# Protein levels in human skin from healthy volunteers and from uninvolved and lesional skin of psoriasis patients

Punch biopsies were taken from healthy volunteers and, in psoriasis patients, from both a red scaly plaque and normal-looking skin at least 6 cm away from any lesion. Plaque psoriasis is a chronic immune-mediated disease in which keratinocytes proliferate rapidly and differentiate abnormally, thickening the epidermis. Patients had stopped systemic treatment two weeks, and topical treatment one week, before sampling.

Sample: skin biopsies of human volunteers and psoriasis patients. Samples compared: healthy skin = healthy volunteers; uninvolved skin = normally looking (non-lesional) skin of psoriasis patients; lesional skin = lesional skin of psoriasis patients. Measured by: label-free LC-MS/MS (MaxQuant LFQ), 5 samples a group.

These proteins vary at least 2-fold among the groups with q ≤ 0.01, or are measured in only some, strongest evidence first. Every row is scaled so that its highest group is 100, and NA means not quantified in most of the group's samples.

{"gene_name": "S100A7", "healthy skin": 1, "uninvolved skin": 13, "lesional skin": 100}
{"gene_name": "SERPINB3", "healthy skin": 1, "uninvolved skin": 4, "lesional skin": 100}
{"gene_name": "FABP5", "healthy skin": 6, "uninvolved skin": 9, "lesional skin": 100}
{"gene_name": "S100A9", "healthy skin": 2, "uninvolved skin": 10, "lesional skin": 100}
{"gene_name": "S100A8", "healthy skin": 3, "uninvolved skin": 8, "lesional skin": 100}
{"gene_name": "Q5K634", "healthy skin": "NA", "uninvolved skin": 3, "lesional skin": 100}
{"gene_name": "NAMPT", "healthy skin": "NA", "uninvolved skin": 5, "lesional skin": 100}
{"gene_name": "CRABP2", "healthy skin": 23, "uninvolved skin": 16, "lesional skin": 100}
{"gene_name": "IVL", "healthy skin": 12, "uninvolved skin": 14, "lesional skin": 100}
{"gene_name": "KRT6A", "healthy skin": 14, "uninvolved skin": 21, "lesional skin": 100}
{"gene_name": "TYMP", "healthy skin": "NA", "uninvolved skin": 11, "lesional skin": 100}
{"gene_name": "H2AC11/H2AC12/H2AC18/…", "healthy skin": 100, "uninvolved skin": 99, "lesional skin": 12}
{"gene_name": "FLG2", "healthy skin": 100, "uninvolved skin": 82, "lesional skin": 11}
{"gene_name": "H2BC4", "healthy skin": 75, "uninvolved skin": 100, "lesional skin": 16}
{"gene_name": "EIF3A", "healthy skin": 24, "uninvolved skin": 23, "lesional skin": 100}
{"gene_name": "NAPA", "healthy skin": 28, "uninvolved skin": 28, "lesional skin": 100}
{"gene_name": "KRT15", "healthy skin": 100, "uninvolved skin": 80, "lesional skin": 20}
{"gene_name": "TGM3", "healthy skin": "NA", "uninvolved skin": 27, "lesional skin": 100}
{"gene_name": "ORM1", "healthy skin": 100, "uninvolved skin": 46, "lesional skin": 20}
{"gene_name": "EIF4A1", "healthy skin": 27, "uninvolved skin": 40, "lesional skin": 100}
{"gene_name": "CKMT1A", "healthy skin": 29, "uninvolved skin": 50, "lesional skin": 100}
{"gene_name": "VCAN", "healthy skin": 100, "uninvolved skin": 55, "lesional skin": 26}
{"gene_name": "DDAH2", "healthy skin": 100, "uninvolved skin": 57, "lesional skin": 30}
{"gene_name": "LY6D", "healthy skin": 32, "uninvolved skin": 45, "lesional skin": 100}
{"gene_name": "DPYSL3", "healthy skin": 100, "uninvolved skin": 68, "lesional skin": 33}
{"gene_name": "TPT1", "healthy skin": 32, "uninvolved skin": 32, "lesional skin": 100}
{"gene_name": "GC", "healthy skin": 100, "uninvolved skin": 66, "lesional skin": 32}
{"gene_name": "EIF3C/EIF3CL", "healthy skin": "NA", "uninvolved skin": 34, "lesional skin": 100}
{"gene_name": "LAP3", "healthy skin": 54, "uninvolved skin": 36, "lesional skin": 100}
{"gene_name": "TGFBI", "healthy skin": 100, "uninvolved skin": 78, "lesional skin": 38}
{"gene_name": "A1BG", "healthy skin": 100, "uninvolved skin": 63, "lesional skin": 31}
{"gene_name": "APOE", "healthy skin": 100, "uninvolved skin": 61, "lesional skin": 35}
{"gene_name": "CMA1", "healthy skin": 90, "uninvolved skin": 100, "lesional skin": 34}
{"gene_name": "CCT8", "healthy skin": 42, "uninvolved skin": 45, "lesional skin": 100}
{"gene_name": "KRT1", "healthy skin": 100, "uninvolved skin": 88, "lesional skin": 39}
{"gene_name": "NCCRP1", "healthy skin": 42, "uninvolved skin": 45, "lesional skin": 100}
{"gene_name": "NACA", "healthy skin": 42, "uninvolved skin": 72, "lesional skin": 100}
{"gene_name": "G3BP1", "healthy skin": 38, "uninvolved skin": "NA", "lesional skin": 100}
{"gene_name": "DDOST", "healthy skin": 35, "uninvolved skin": 37, "lesional skin": 100}
{"gene_name": "CRIP1", "healthy skin": 80, "uninvolved skin": 100, "lesional skin": 33}
{"gene_name": "SLC25A5", "healthy skin": 42, "uninvolved skin": 56, "lesional skin": 100}
{"gene_name": "ITGB4", "healthy skin": 100, "uninvolved skin": 81, "lesional skin": 37}
{"gene_name": "SPTBN1", "healthy skin": 100, "uninvolved skin": 71, "lesional skin": 43}
{"gene_name": "AHCY", "healthy skin": 40, "uninvolved skin": 70, "lesional skin": 100}
{"gene_name": "YBX1", "healthy skin": 41, "uninvolved skin": 65, "lesional skin": 100}
{"gene_name": "ALB", "healthy skin": 100, "uninvolved skin": 65, "lesional skin": 42}
{"gene_name": "HSPB6", "healthy skin": 100, "uninvolved skin": 39, "lesional skin": "NA"}
{"gene_name": "PNP", "healthy skin": 45, "uninvolved skin": 71, "lesional skin": 100}
{"gene_name": "KRT10", "healthy skin": 100, "uninvolved skin": 87, "lesional skin": 46}
{"gene_name": "RPS17", "healthy skin": 39, "uninvolved skin": 47, "lesional skin": 100}
{"gene_name": "LUM", "healthy skin": 94, "uninvolved skin": 100, "lesional skin": 40}
{"gene_name": "SERBP1", "healthy skin": 45, "uninvolved skin": 48, "lesional skin": 100}
{"gene_name": "RPLP2", "healthy skin": 47, "uninvolved skin": 42, "lesional skin": 100}
{"gene_name": "SPTAN1", "healthy skin": 100, "uninvolved skin": 86, "lesional skin": 47}
{"gene_name": "SNCA", "healthy skin": 41, "uninvolved skin": 100, "lesional skin": 44}
{"gene_name": "VIM", "healthy skin": 100, "uninvolved skin": 82, "lesional skin": 47}
{"gene_name": "HEL-213", "healthy skin": 100, "uninvolved skin": 59, "lesional skin": 42}
{"gene_name": "GSN", "healthy skin": 100, "uninvolved skin": 83, "lesional skin": 43}
{"gene_name": "CALML5", "healthy skin": 46, "uninvolved skin": 57, "lesional skin": 100}
{"gene_name": "RAB11B/RAB11A", "healthy skin": 48, "uninvolved skin": 65, "lesional skin": 100}
{"gene_name": "SERPINC1", "healthy skin": 100, "uninvolved skin": 72, "lesional skin": 42}
{"gene_name": "FTL", "healthy skin": 100, "uninvolved skin": 67, "lesional skin": 47}
{"gene_name": "APOH", "healthy skin": 100, "uninvolved skin": 46, "lesional skin": 42}
{"gene_name": "P4HB", "healthy skin": 54, "uninvolved skin": 44, "lesional skin": 100}
{"gene_name": "KNG1", "healthy skin": 100, "uninvolved skin": 75, "lesional skin": 42}
{"gene_name": "ARPC2", "healthy skin": 46, "uninvolved skin": 47, "lesional skin": 100}
{"gene_name": "PSME1", "healthy skin": 48, "uninvolved skin": 67, "lesional skin": 100}
{"gene_name": "EEF1D", "healthy skin": 47, "uninvolved skin": 52, "lesional skin": 100}
{"gene_name": "AHNAK", "healthy skin": 100, "uninvolved skin": 82, "lesional skin": 49}
{"gene_name": "RPL27", "healthy skin": 50, "uninvolved skin": 63, "lesional skin": 100}

Lesional skin shows the expected psoriasis signature: psoriasin (S100A7), calprotectin (S100A8/S100A9), SERPINB3, keratin 6A and involucrin all peak there, while filaggrin-2 and the basal keratin KRT15 are highest in healthy skin and fall sharply in plaques. Plasma proteins such as albumin, alpha-1-acid glycoprotein and vitamin D-binding protein are also highest in healthy skin, which may partly reflect a smaller dermal and blood share in the thickened lesional epidermis. The healthy donors were on average older than the patients.